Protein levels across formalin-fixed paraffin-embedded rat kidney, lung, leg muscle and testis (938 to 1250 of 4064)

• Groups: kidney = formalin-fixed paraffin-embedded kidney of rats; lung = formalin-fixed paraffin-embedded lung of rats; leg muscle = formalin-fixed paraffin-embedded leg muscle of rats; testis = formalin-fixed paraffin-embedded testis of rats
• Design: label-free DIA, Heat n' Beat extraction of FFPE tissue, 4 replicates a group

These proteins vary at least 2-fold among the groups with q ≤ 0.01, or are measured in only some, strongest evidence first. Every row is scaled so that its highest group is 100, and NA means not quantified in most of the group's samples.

Ccnyl1 [A0A8I5ZUQ3]: kidney = 8, lung = 12, leg muscle = NA, testis = 100; Ces1c [P10959]: kidney = 16, lung = 100, leg muscle = 28, testis = 16; Ilf3 [Q9JIL3]: kidney = 24, lung = 32, leg muscle = 20, testis = 100; Pask [Q5PQT0]: kidney = 6, lung = NA, leg muscle = NA, testis = 100; Utrn [G3V7L1]: kidney = 40, lung = 100, leg muscle = 23, testis = 19; Plekho2 [A0A8I6APP3]: kidney = 16, lung = 100, leg muscle = 56, testis = 57; Ttll12 [D4A1Q9]: kidney = 29, lung = 32, leg muscle = 11, testis = 100; Pcolce [Q5RJN2]: kidney = 11, lung = 17, leg muscle = 100, testis = 19; Cbfb [A0A8I6AB92]: kidney = 16, lung = 30, leg muscle = 100, testis = 33; Alcam [A0A8I5ZQS5]: kidney = 32, lung = 100, leg muscle = NA, testis = 13; Synpo2l [D3ZZ68]: kidney = NA, lung = NA, leg muscle = 100, testis = 2; Tbcb [Q1RP74]: kidney = 29, lung = 35, leg muscle = 21, testis = 100; Arhgef12 [D3ZYR0]: kidney = 46, lung = 100, leg muscle = NA, testis = 19; Rnase4 [O55004]: kidney = 100, lung = 67, leg muscle = 29, testis = 7; Cp [A0A0G2K9I6]: kidney = 48, lung = 100, leg muscle = 33, testis = 21; Eci1 [P23965]: kidney = 100, lung = 22, leg muscle = 37, testis = 21; Hsd17b8 [Q6MGB5]: kidney = 100, lung = 16, leg muscle = 58, testis = 54; ENSRNOG00000066814 [A0A8I5Y9R1]: kidney = 30, lung = 100, leg muscle = 49, testis = 16.
Sncg [A0A0G2K0T6]: kidney = 15, lung = 8, leg muscle = 100, testis = NA; Bcap29 [A0A8I6AFH0]: kidney = 12, lung = 19, leg muscle = NA, testis = 100; Trim21 [D4ACF2]: kidney = 47, lung = 100, leg muscle = 65, testis = 15; Epb41 [A0A8I5Y1T6]: kidney = 81, lung = 100, leg muscle = 17, testis = 7; Vcl [P85972]: kidney = 24, lung = 100, leg muscle = 32, testis = 22; Tmod2 [P70566]: kidney = 5, lung = 100, leg muscle = NA, testis = 14; Adissp [A0A8I6AR33]: kidney = 8, lung = 12, leg muscle = NA, testis = 100; Galk1 [A0A8I6ARU6]: kidney = 59, lung = 41, leg muscle = 17, testis = 100; Dlat [P08461]: kidney = 94, lung = 18, leg muscle = 100, testis = 42; Tjp1 [A0A0G2K2P5]: kidney = 25, lung = 100, leg muscle = 13, testis = 29; Atp11a [A0A0G2K8V1]: kidney = 100, lung = 29, leg muscle = NA, testis = 12; Pla2g6 [P97570]: kidney = 19, lung = 16, leg muscle = NA, testis = 100; Aass [A2VCW9]: kidney = 100, lung = NA, leg muscle = NA, testis = 5; Gsdme [A0A8I5ZRE3]: kidney = 100, lung = NA, leg muscle = NA, testis = 8; Sptbn4 [A0A0G2K677]: kidney = 73, lung = 100, leg muscle = 31, testis = 15; Arl6ip5 [Q9ES40]: kidney = 23, lung = 39, leg muscle = 100, testis = 15; Lipe [P15304]: kidney = 15, lung = 59, leg muscle = 98, testis = 100; Ddx19a [A0A8J8Y6U2]: kidney = 100, lung = 33, leg muscle = 32, testis = 18.
Mrps22 [Q0D2L2]: kidney = 100, lung = 17, leg muscle = 66, testis = 48; Gsta6 [Q6AXY0]: kidney = 31, lung = 15, leg muscle = 52, testis = 100; Svil [A0A8I6GFU3]: kidney = 30, lung = 78, leg muscle = 100, testis = 21; Mgll [Q8R431]: kidney = 100, lung = 19, leg muscle = 25, testis = 28; Ig kappa chain C region, A allele (P01836): kidney = 29, lung = 94, leg muscle = 100, testis = 22; Ctsh [P00786]: kidney = 100, lung = 39, leg muscle = 14, testis = 18; Sdhb [P21913]: kidney = 100, lung = 15, leg muscle = 61, testis = 22; Sufu [A0A8I6A606]: kidney = 23, lung = 12, leg muscle = NA, testis = 100; Gc [P04276]: kidney = 53, lung = 100, leg muscle = 47, testis = 16; Kng1 [P08934]: kidney = 21, lung = 100, leg muscle = 28, testis = 12; Cd34 [B1PLB1]: kidney = 15, lung = 100, leg muscle = 17, testis = 16; Tex264 [A0A8I5Y9A0]: kidney = 100, lung = 22, leg muscle = 19, testis = 29; Ctnna2 [D4A6H8]: kidney = 34, lung = 100, leg muscle = NA, testis = 10; Spata18 [A0A0H2UHA4]: kidney = NA, lung = 12, leg muscle = NA, testis = 100; Agt [P01015]: kidney = 84, lung = 100, leg muscle = 38, testis = 16; Pgm3 [B2RYN0]: kidney = 100, lung = 38, leg muscle = 21, testis = 31; Setd7 [A0A8I6A0F7]: kidney = 20, lung = 34, leg muscle = 100, testis = 10; ENSRNOG00000064086 [A0A8I6AQ74]: kidney = 30, lung = 100, leg muscle = 67, testis = 21.
Plpbp [D3ZCA0]: kidney = 100, lung = 21, leg muscle = 32, testis = 22; Shpk [Q3MID4]: kidney = 100, lung = 15, leg muscle = NA, testis = 24; Spon1 [Q3B7D6]: kidney = 65, lung = 100, leg muscle = 14, testis = NA; Fam107b [Q5U4F3]: kidney = 21, lung = 17, leg muscle = NA, testis = 100; Cmpk1 [Q4KM73]: kidney = 100, lung = 52, leg muscle = 40, testis = 20; Glod5 [D3Z9B0]: kidney = 100, lung = 15, leg muscle = NA, testis = NA; Ndufa8 [A0A0G2JVL6]: kidney = 100, lung = 12, leg muscle = 91, testis = 17; Dusp3 [A0A8I6AF61]: kidney = 68, lung = 76, leg muscle = 100, testis = 19; Niban1 [Q9ESN0]: kidney = 19, lung = 100, leg muscle = 55, testis = 62; Itpkb [P42335]: kidney = 12, lung = 100, leg muscle = NA, testis = 19; Rdx [A0A8I5ZR70]: kidney = 82, lung = 100, leg muscle = 42, testis = 20; Tuba3a [Q68FR8]: kidney = 15, lung = 70, leg muscle = 15, testis = 100; C2 [A0A8J8XKZ6]: kidney = 25, lung = 100, leg muscle = 40, testis = 12; Gnpnat1 [B1H249]: kidney = 46, lung = 14, leg muscle = NA, testis = 100; Col4a1 [F1MA59]: kidney = 10, lung = 16, leg muscle = 100, testis = 16; Dpcd [Q6AYM4]: kidney = 14, lung = 11, leg muscle = NA, testis = 100; Gucy1b1 [P20595]: kidney = 24, lung = 100, leg muscle = 11, testis = 6; Dlg1 [A0A0G2K1M2]: kidney = 100, lung = 79, leg muscle = 43, testis = 17.
Gatd1 [M0R4Z8]: kidney = 100, lung = 56, leg muscle = 16, testis = 40; Sgca [A0A8I5Y0I5]: kidney = NA, lung = 5, leg muscle = 100, testis = NA; Fn3k [D3ZZU8]: kidney = 59, lung = 13, leg muscle = 100, testis = NA; Cyb5r2 [Q6AY12]: kidney = 23, lung = 15, leg muscle = NA, testis = 100; Vps26c [A0A8I6A639]: kidney = 100, lung = 74, leg muscle = 14, testis = 47; Akr1c9 [P23457]: kidney = 30, lung = 100, leg muscle = 33, testis = 18; Pip4k2b [O88377]: kidney = 14, lung = 37, leg muscle = 100, testis = 11; Rbpms [A0A8I6G705]: kidney = 85, lung = 100, leg muscle = NA, testis = 16; Samm50 [Q6AXV4]: kidney = 100, lung = 22, leg muscle = 76, testis = 60; Mrps26 [Q9EPJ3]: kidney = 100, lung = 16, leg muscle = 58, testis = 41; Col6a3 [A0A8I6AHL9]: kidney = 32, lung = 96, leg muscle = 100, testis = 25; Mif [P30904]: kidney = 100, lung = 23, leg muscle = 17, testis = 53; Etfdh [A0A8I5Y801]: kidney = 100, lung = 21, leg muscle = 70, testis = 33; Ptgr3 [D4A264]: kidney = 100, lung = 15, leg muscle = 20, testis = 49; Sdsl [A0A6N3IN21]: kidney = 22, lung = 6, leg muscle = NA, testis = 100; Ppp1cc [P63088]: kidney = 20, lung = 19, leg muscle = 21, testis = 100; Pnpo [O88794]: kidney = 100, lung = 27, leg muscle = 12, testis = 19; Stat4 [F7FAC1]: kidney = NA, lung = 4, leg muscle = NA, testis = 100.
ENSRNOG00000066380 [A0A0G2K828]: kidney = 26, lung = 80, leg muscle = 100, testis = 13; Mfap1al1 [A0A8I5ZMN0]: kidney = 32, lung = 59, leg muscle = 15, testis = 100; Prdx6 [O35244]: kidney = 40, lung = 100, leg muscle = 12, testis = 32; Myef2 [A0A0G2K402]: kidney = 24, lung = 22, leg muscle = 10, testis = 100; Esd [B0BNE5]: kidney = 100, lung = 30, leg muscle = 50, testis = 23; Dag1 [F1M8K0]: kidney = 49, lung = 100, leg muscle = 73, testis = 17; Tjp2 [A0A8J8Y4W9]: kidney = 24, lung = 100, leg muscle = NA, testis = 19; S100a1 [P35467]: kidney = 92, lung = 53, leg muscle = 100, testis = 12; Samhd1 [A0A8I6A3V5]: kidney = 35, lung = 100, leg muscle = 76, testis = 15; Glb1 [A0A8I6G4Z3]: kidney = 100, lung = 24, leg muscle = 19, testis = 13; Ctsl [P07154]: kidney = 100, lung = 15, leg muscle = 17, testis = 26; Hadh [Q9WVK7]: kidney = 100, lung = 21, leg muscle = 29, testis = 22; Mylk [D3ZFU9]: kidney = 28, lung = 100, leg muscle = 24, testis = 19; Pmpcb [Q03346]: kidney = 100, lung = 24, leg muscle = 56, testis = 86; Ttr [P02767]: kidney = 44, lung = 100, leg muscle = 33, testis = 17; Lgals1 [P11762]: kidney = 16, lung = 49, leg muscle = 100, testis = 51; Cutc [D4A6T5]: kidney = 17, lung = 35, leg muscle = 36, testis = 100; Gns [A0A8J8YF65]: kidney = 100, lung = 29, leg muscle = 19, testis = 22.
Nid2 [B5DFC9]: kidney = 100, lung = 67, leg muscle = 68, testis = 20; Ddx25 [Q9QY16]: kidney = 100, lung = 18, leg muscle = NA, testis = 40; Aamp [G3V7V2]: kidney = 22, lung = 18, leg muscle = 12, testis = 100; Bpnt1 [Q9Z1N4]: kidney = 60, lung = 18, leg muscle = 26, testis = 100; Ikbip [Q5EAJ6]: kidney = 15, lung = 48, leg muscle = 100, testis = 37; Pctp [P53809]: kidney = 27, lung = 18, leg muscle = NA, testis = 100; Npnt [A0A0G2K500]: kidney = 14, lung = 100, leg muscle = NA, testis = NA; Atp4a [A0A8I5ZYI7]: kidney = 100, lung = 8, leg muscle = NA, testis = NA; Drap1 [A0JPP1]: kidney = 15, lung = 25, leg muscle = NA, testis = 100; Sdf2l1 [D4A9Y0]: kidney = 23, lung = 17, leg muscle = NA, testis = 100; Sec14l4 [A0A0G2K7A8]: kidney = NA, lung = 100, leg muscle = NA, testis = 12; Sptbn2 [Q9QWN8]: kidney = 100, lung = NA, leg muscle = NA, testis = 12; Klc4 [Q5PQM2]: kidney = 100, lung = 44, leg muscle = 21, testis = 19; Mycbp [A0A8I5ZT87]: kidney = 46, lung = 35, leg muscle = 19, testis = 100; Dynlrb2 [D4A0A0]: kidney = NA, lung = 7, leg muscle = NA, testis = 100; Ptpn6 [A0A0G2K064]: kidney = 54, lung = 100, leg muscle = 86, testis = 12; Cracd [D4A5F4]: kidney = 9, lung = NA, leg muscle = NA, testis = 100; Hrg [Q99PS8]: kidney = 21, lung = 100, leg muscle = 42, testis = 20.
Cfap20 [A0A0H2UI05]: kidney = 19, lung = 29, leg muscle = NA, testis = 100; Dynlt1 [Q9Z336]: kidney = 18, lung = 27, leg muscle = NA, testis = 100; Coq7 [Q63619]: kidney = 100, lung = 12, leg muscle = 61, testis = 64; Nmi [A0A8I6A371]: kidney = 48, lung = 88, leg muscle = 100, testis = 17; Mlycd [Q920F5]: kidney = 100, lung = 16, leg muscle = 38, testis = 16; Mmrn2 [A0A8I6GHU7]: kidney = 66, lung = 100, leg muscle = 58, testis = 11; Ccdc80 [Q6QD51]: kidney = 6, lung = NA, leg muscle = 100, testis = NA; Clta [P08081]: kidney = 100, lung = 58, leg muscle = 16, testis = 31; Dnajb6 [A0A8I5ZT18]: kidney = 20, lung = 37, leg muscle = 24, testis = 100; Ktn1 [A0A8I6A4W2]: kidney = 57, lung = 71, leg muscle = 100, testis = 23; Ppl [D4A5T8]: kidney = 9, lung = 100, leg muscle = 61, testis = 7; Vamp8 [Q9WUF4]: kidney = 100, lung = 97, leg muscle = NA, testis = 14; Mt-co1 [P05503]: kidney = 20, lung = NA, leg muscle = 100, testis = 11; Lyrm4 [D3ZYM7]: kidney = 100, lung = 16, leg muscle = 25, testis = 22; Lyn [Q07014]: kidney = 19, lung = 100, leg muscle = 12, testis = 15; Actn1 [Q6T487]: kidney = 45, lung = 100, leg muscle = 33, testis = 15; Hmox2 [P23711]: kidney = 29, lung = 16, leg muscle = 16, testis = 100; Dpyd [A0A0G2K355]: kidney = 100, lung = 67, leg muscle = NA, testis = 15.
Ppp3cb [P20651]: kidney = 17, lung = 42, leg muscle = 100, testis = 18; Rcsd1 [A0A0G2K7I4]: kidney = 13, lung = 74, leg muscle = 100, testis = NA; Thbs1 [A0A0G2JV24]: kidney = 14, lung = 100, leg muscle = 10, testis = 5; Arap1 [A0A8I6AQA1]: kidney = 28, lung = 100, leg muscle = 32, testis = 13; Crybg3 [M0RDY6]: kidney = 13, lung = 12, leg muscle = 100, testis = 93; Lnpk [A0A8I6AVM8]: kidney = 14, lung = 27, leg muscle = 86, testis = 100; Podxl [Q9WTQ2]: kidney = 65, lung = 100, leg muscle = 11, testis = NA; Tln2 [D4A3B0]: kidney = 55, lung = 31, leg muscle = 100, testis = 21; Ptbp2 [Q66H20]: kidney = NA, lung = 5, leg muscle = 14, testis = 100; Coq10a [A0A0G2JYY6]: kidney = 11, lung = NA, leg muscle = 100, testis = NA; Atp5pb [P19511]: kidney = 100, lung = 15, leg muscle = 61, testis = 18; Dr1 [Q5XI68]: kidney = 11, lung = 21, leg muscle = 18, testis = 100; Trim25 [D4A9N5]: kidney = 54, lung = 100, leg muscle = NA, testis = 22; Ca4 [P48284]: kidney = 28, lung = 100, leg muscle = 12, testis = NA; RT1-A2 [A0A8J8XB15]: kidney = 27, lung = 100, leg muscle = 17, testis = 15; Gpx7 [A0A8I6ARN0]: kidney = 28, lung = 100, leg muscle = 60, testis = 21; Crabp1 [P62966]: kidney = 14, lung = NA, leg muscle = NA, testis = 100; Gipc2 [Q498D9]: kidney = 100, lung = 51, leg muscle = NA, testis = 13.
Krt8 [Q10758]: kidney = 23, lung = 100, leg muscle = 39, testis = 16; Ccny [A0A8I5ZU57]: kidney = 87, lung = 100, leg muscle = 14, testis = 40; Acad10 [A0A8I6AVL2]: kidney = 100, lung = 36, leg muscle = 20, testis = 57; Acat2 [Q5XI22]: kidney = 67, lung = 46, leg muscle = 15, testis = 100; Slc27a2 [P97524]: kidney = 100, lung = 6, leg muscle = NA, testis = NA; Ubxn1 [Q499N6]: kidney = 26, lung = 23, leg muscle = 32, testis = 100; Aldh16a1 [Q3T1L0]: kidney = 100, lung = 39, leg muscle = 43, testis = 22; Kgd4 [A0A8I5ZV77]: kidney = 100, lung = 18, leg muscle = 54, testis = 17; Itga7 [A0A8L2QS22]: kidney = 14, lung = 23, leg muscle = 100, testis = 9; Slfn5 [A0A096MK60]: kidney = 44, lung = 100, leg muscle = 30, testis = 12; Cgn [A0A8I6A4L9]: kidney = 17, lung = 32, leg muscle = 100, testis = 55; Lcp1 [A0A0G2K014]: kidney = 23, lung = 100, leg muscle = 33, testis = 6; Misp3 [D4A1K4]: kidney = 100, lung = 24, leg muscle = NA, testis = 20; Bsg [P26453]: kidney = 100, lung = 15, leg muscle = 54, testis = 55; Pick1 [Q9EP80]: kidney = 11, lung = NA, leg muscle = NA, testis = 100; Csnk1a1 [D3ZRE3]: kidney = 24, lung = 31, leg muscle = 15, testis = 100; Myh11 [E9PTU4]: kidney = 12, lung = 100, leg muscle = 46, testis = 50; AABR07028748.1 [F1M269]: kidney = 42, lung = 12, leg muscle = 100, testis = 9.
Fggy [A0A8I6AN02]: kidney = 100, lung = 35, leg muscle = 52, testis = 9; Cdh1 [Q9R0T4]: kidney = 73, lung = 100, leg muscle = 13, testis = NA; Nexn [A0A8I5ZUL4]: kidney = 20, lung = 82, leg muscle = 100, testis = 24; Fkbp10 [Q5U2V1]: kidney = 16, lung = 67, leg muscle = 100, testis = 68; Cbr4 [Q7TS56]: kidney = 100, lung = 15, leg muscle = 18, testis = 67; Wdr77 [Q4QR85]: kidney = 24, lung = 19, leg muscle = 25, testis = 100; Bspry [Q6P6S3]: kidney = 11, lung = NA, leg muscle = NA, testis = 100; Flnb [A0A0G2JXT8]: kidney = 100, lung = 62, leg muscle = 34, testis = 24; Ctps1 [F7F0L0]: kidney = 20, lung = 58, leg muscle = 47, testis = 100; Nat8 [Q9QXT3]: kidney = 100, lung = NA, leg muscle = NA, testis = 9; Ldhb [P42123]: kidney = 100, lung = 18, leg muscle = 39, testis = 52; Grk5 [Q62833]: kidney = 18, lung = 100, leg muscle = NA, testis = 8; Hpx [P20059]: kidney = 26, lung = 100, leg muscle = 40, testis = 18; Cpt2 [A0A8I5ZV78]: kidney = 49, lung = 18, leg muscle = 53, testis = 100; Jcad [F1M6T3]: kidney = 19, lung = 100, leg muscle = NA, testis = 16; Pde5a [A0A8I6GLL2]: kidney = 10, lung = 100, leg muscle = NA, testis = NA; Tubb6 [Q4QQV0]: kidney = 40, lung = 89, leg muscle = 100, testis = 20; Myo1d [Q63357]: kidney = 74, lung = 100, leg muscle = NA, testis = 20.
Plpp3 [P97544]: kidney = 60, lung = 100, leg muscle = NA, testis = 13; Pabpn1 [A0A8I6A5F1]: kidney = 27, lung = 27, leg muscle = 20, testis = 100; Scamp3 [E9PTW1]: kidney = 100, lung = 76, leg muscle = 76, testis = 20; Iqgap1 [G3V7Q7]: kidney = 36, lung = 100, leg muscle = 24, testis = 15; C9 [Q62930]: kidney = 32, lung = 100, leg muscle = 31, testis = 17; Nae1 [A0A8I6A0P5]: kidney = 28, lung = 23, leg muscle = 37, testis = 100; Eml1 [Q4V8C3]: kidney = 20, lung = 89, leg muscle = 100, testis = 30; Slc27a3 [D3ZJA9]: kidney = NA, lung = 6, leg muscle = 59, testis = 100; Ttbk1 [A0A0G2JTK1]: kidney = 4, lung = 34, leg muscle = 100, testis = 46; Scrn1 [Q6AY84]: kidney = 12, lung = 13, leg muscle = NA, testis = 100; Col12a1 [A0A8I6B493]: kidney = 100, lung = 84, leg muscle = 21, testis = 57; Txn [P11232]: kidney = 100, lung = 88, leg muscle = 36, testis = 25; Hexb [Q6AXR4]: kidney = 100, lung = 24, leg muscle = NA, testis = 22; Rras [D3Z8L7]: kidney = 50, lung = 100, leg muscle = 33, testis = 22; Mcpt2 [P00770]: kidney = 6, lung = 100, leg muscle = NA, testis = NA; Was [G3V9K5]: kidney = 14, lung = 55, leg muscle = 100, testis = 22; Chchd3 [A0A8I6AD55]: kidney = 100, lung = 23, leg muscle = 91, testis = 21; Kank3 [A0A8I6AQY0]: kidney = 24, lung = 100, leg muscle = 19, testis = 23.
Maob [P19643]: kidney = 26, lung = 100, leg muscle = NA, testis = 23; Bgn [P47853]: kidney = 19, lung = 100, leg muscle = 73, testis = 24; Dbi [P11030]: kidney = 93, lung = 21, leg muscle = 40, testis = 100; UPF0598 protein C8orf82 homolog (Q642A4): kidney = 100, lung = 17, leg muscle = 55, testis = 26; Calr [P18418]: kidney = 41, lung = 44, leg muscle = 25, testis = 100; Mpz [P06907]: kidney = NA, lung = 9, leg muscle = 100, testis = NA; Pfn2 [Q9EPC6]: kidney = 43, lung = 20, leg muscle = 100, testis = 72; Fam136a [B0BN94]: kidney = 75, lung = 19, leg muscle = 28, testis = 100; RGD1309362 [F7F0H6]: kidney = 27, lung = 100, leg muscle = 54, testis = 17; Mesd [Q5U2R7]: kidney = 33, lung = 22, leg muscle = 17, testis = 100; Ywhaz [P63102]: kidney = 63, lung = 67, leg muscle = 21, testis = 100; Cox7c [P80432]: kidney = 83, lung = 15, leg muscle = 100, testis = 32; Ptma [P06302]: kidney = 19, lung = 100, leg muscle = 28, testis = 29; Cacybp [Q6AYK6]: kidney = 33, lung = 34, leg muscle = 20, testis = 100; Pcbp3 [A0A8I5ZWT0]: kidney = 16, lung = 23, leg muscle = 15, testis = 100; Camk2d [P15791]: kidney = 25, lung = 91, leg muscle = 100, testis = 47; Psmg1 [D4AAH6]: kidney = 19, lung = 22, leg muscle = 48, testis = 100; RT1-Bb [F7EQR2]: kidney = 48, lung = 98, leg muscle = 100, testis = 13.
Lamc3 [A0A0G2K023]: kidney = 100, lung = 78, leg muscle = 23, testis = 37; Specc1l [Q2KN99]: kidney = 15, lung = 100, leg muscle = NA, testis = 12; Ptk7 [A0A8I6AKN3]: kidney = 23, lung = 100, leg muscle = NA, testis = 21; Tbcel [A0A8L2QRT5]: kidney = 24, lung = 21, leg muscle = NA, testis = 100; Psme1 [Q6P9V7]: kidney = 52, lung = 100, leg muscle = 43, testis = 17; Cst3 [P14841]: kidney = 100, lung = 29, leg muscle = 20, testis = 26; Fth1 [A0A8I5ZMC0]: kidney = 26, lung = 25, leg muscle = 25, testis = 100; Prdx1 [Q63716]: kidney = 100, lung = 37, leg muscle = 26, testis = 52; Tpmt [Q9Z0T0]: kidney = 100, lung = 10, leg muscle = 16, testis = 11; Carhsp1 [Q9WU49]: kidney = 34, lung = 57, leg muscle = 14, testis = 100; Zmynd10 [Q6AXZ5]: kidney = NA, lung = 12, leg muscle = NA, testis = 100; Mrpl24 [Q66H47]: kidney = 100, lung = 19, leg muscle = 92, testis = 48; Vdac2 [P81155]: kidney = 56, lung = 20, leg muscle = 50, testis = 100; Sarg [Q499V8]: kidney = 16, lung = 100, leg muscle = NA, testis = NA; Nt5c1a [D3ZVD3]: kidney = NA, lung = NA, leg muscle = 100, testis = 14; Nudt11 [D3ZYH3]: kidney = 21, lung = 20, leg muscle = 31, testis = 100; Acox1 [P07872]: kidney = 100, lung = 9, leg muscle = 11, testis = 9; Galnt2 [A0A0G2JU25]: kidney = 100, lung = 55, leg muscle = 31, testis = 18.
Snx4 [A0A8I6AAD8]: kidney = 54, lung = 100, leg muscle = 13, testis = 23; Nptn [P97546]: kidney = 67, lung = 100, leg muscle = 36, testis = 22; Rnpep [O09175]: kidney = 37, lung = 25, leg muscle = 22, testis = 100; Fhl2 [O35115]: kidney = 100, lung = 21, leg muscle = NA, testis = 16; Eef1g [Q68FR6]: kidney = 33, lung = 29, leg muscle = 69, testis = 100; Ctss [Q02765]: kidney = 53, lung = 100, leg muscle = NA, testis = 15; Srpk1 [Q4KLN3]: kidney = 21, lung = 20, leg muscle = NA, testis = 100; Myl6 [Q64119]: kidney = 43, lung = 100, leg muscle = 33, testis = 21; Mbnl2 [F2Z3T4]: kidney = 58, lung = 100, leg muscle = 72, testis = 22; Dglucy [A0A8I5ZU77]: kidney = 100, lung = 25, leg muscle = NA, testis = 17; Ptpa [A0A8I5ZPZ9]: kidney = 14, lung = 21, leg muscle = 14, testis = 100; Arl6 [B1WC73]: kidney = 28, lung = 10, leg muscle = NA, testis = 100; Atp6v1b1 [D3ZZS8]: kidney = 100, lung = NA, leg muscle = NA, testis = 10; Pdia4 [P38659]: kidney = 37, lung = 59, leg muscle = 26, testis = 100; C8a [A0A8I5ZRH5]: kidney = 19, lung = 100, leg muscle = NA, testis = 16; Msrb2 [Q4FZX5]: kidney = 100, lung = 11, leg muscle = NA, testis = 75; Cmc1 [D3ZTN2]: kidney = 100, lung = 19, leg muscle = 38, testis = 21; Ig gamma-2C chain C region (P20762): kidney = 26, lung = 100, leg muscle = 46, testis = 18.
Crocc [A0A8I5ZM97]: kidney = 100, lung = 48, leg muscle = 12, testis = 25; Hibadh [P29266]: kidney = 100, lung = 25, leg muscle = 34, testis = 30; Agrn [F1LPF2]: kidney = 78, lung = 100, leg muscle = 19, testis = 14; Ipo13 [Q9JM04]: kidney = 15, lung = 42, leg muscle = 32, testis = 100; Jpt1 [Q6AXU6]: kidney = 12, lung = 24, leg muscle = 15, testis = 100; Bst2 [Q811A2]: kidney = 13, lung = 100, leg muscle = NA, testis = NA; Atl2 [F1LQ09]: kidney = 16, lung = 24, leg muscle = 100, testis = 24; Arhgdib [Q5M860]: kidney = 45, lung = 100, leg muscle = 75, testis = 8; Gc [Q68FY4]: kidney = 22, lung = 100, leg muscle = 16, testis = 13; Map2k3 [F7EXM7]: kidney = 25, lung = 35, leg muscle = 100, testis = 8; Bin2 [Q68FR2]: kidney = 13, lung = 100, leg muscle = NA, testis = 57; Gstt2 [P30713]: kidney = 100, lung = 46, leg muscle = NA, testis = 21; Wdr35 [A6N6J5]: kidney = 13, lung = 20, leg muscle = NA, testis = 100; Srrm2 [A0A0G2K2M9]: kidney = 38, lung = 37, leg muscle = 22, testis = 100; Bbs2 [Q99MH9]: kidney = 16, lung = NA, leg muscle = NA, testis = 100; Zfp428 [A0A0G2K1B1]: kidney = 6, lung = NA, leg muscle = NA, testis = 100; Erh [B2RYQ5]: kidney = 23, lung = 46, leg muscle = 19, testis = 100; Klc1 [P37285]: kidney = 34, lung = 100, leg muscle = 60, testis = 20.
Atp2b1 [A0A8I6AD42]: kidney = 47, lung = 100, leg muscle = 40, testis = 28; Cndp1 [Q66HG3]: kidney = 100, lung = 5, leg muscle = NA, testis = 4; Cdc5l [O08837]: kidney = 42, lung = 53, leg muscle = 16, testis = 100; Ptpn23 [F1M951]: kidney = 92, lung = 100, leg muscle = 23, testis = 86; Rbp4 [P04916]: kidney = 100, lung = 47, leg muscle = 30, testis = 12; Mrps34 [D4ABM5]: kidney = 100, lung = 18, leg muscle = 60, testis = 51; Adss [D4AEP0]: kidney = 100, lung = 63, leg muscle = 27, testis = 54; Gpt [P25409]: kidney = 8, lung = 17, leg muscle = 100, testis = NA; Mapk3 [P21708]: kidney = 33, lung = 76, leg muscle = 26, testis = 100; Gucy1a1 [P19686]: kidney = 21, lung = 100, leg muscle = 13, testis = 4; Npm1 [A0A8L2Q2H9]: kidney = 31, lung = 33, leg muscle = 18, testis = 100; Ecpas [A0A8I6AH81]: kidney = 26, lung = 39, leg muscle = 100, testis = 70; Aga [P30919]: kidney = 100, lung = 64, leg muscle = 55, testis = 22; Col18a1 [A0A8I6GLR1]: kidney = 100, lung = 18, leg muscle = 29, testis = 31; Prdx5 [Q9R063]: kidney = 100, lung = 31, leg muscle = 45, testis = 22; Cct6a [F7ELS2]: kidney = 36, lung = 32, leg muscle = 31, testis = 100; Hk1 [A0A8I5YBQ4]: kidney = 100, lung = 56, leg muscle = 18, testis = 86; Akr1e2 [Q5U1Y4]: kidney = 100, lung = 19, leg muscle = 16, testis = 51.
Iba57 [D4ADG2]: kidney = 100, lung = 12, leg muscle = 40, testis = 43; Hnrnpll [D4A3E1]: kidney = 35, lung = 37, leg muscle = 24, testis = 100; ENSRNOG00000065952 [A0A8I6ALW9]: kidney = 22, lung = 77, leg muscle = 100, testis = 12; Gnai1 [P10824]: kidney = 100, lung = 76, leg muscle = NA, testis = 24; Cyb5r3 [P20070]: kidney = 51, lung = 100, leg muscle = 38, testis = 20; Lrp1 [G3V928]: kidney = 29, lung = 100, leg muscle = 60, testis = 37; Fhod1 [A0A0G2JZ38]: kidney = 19, lung = 100, leg muscle = 58, testis = NA.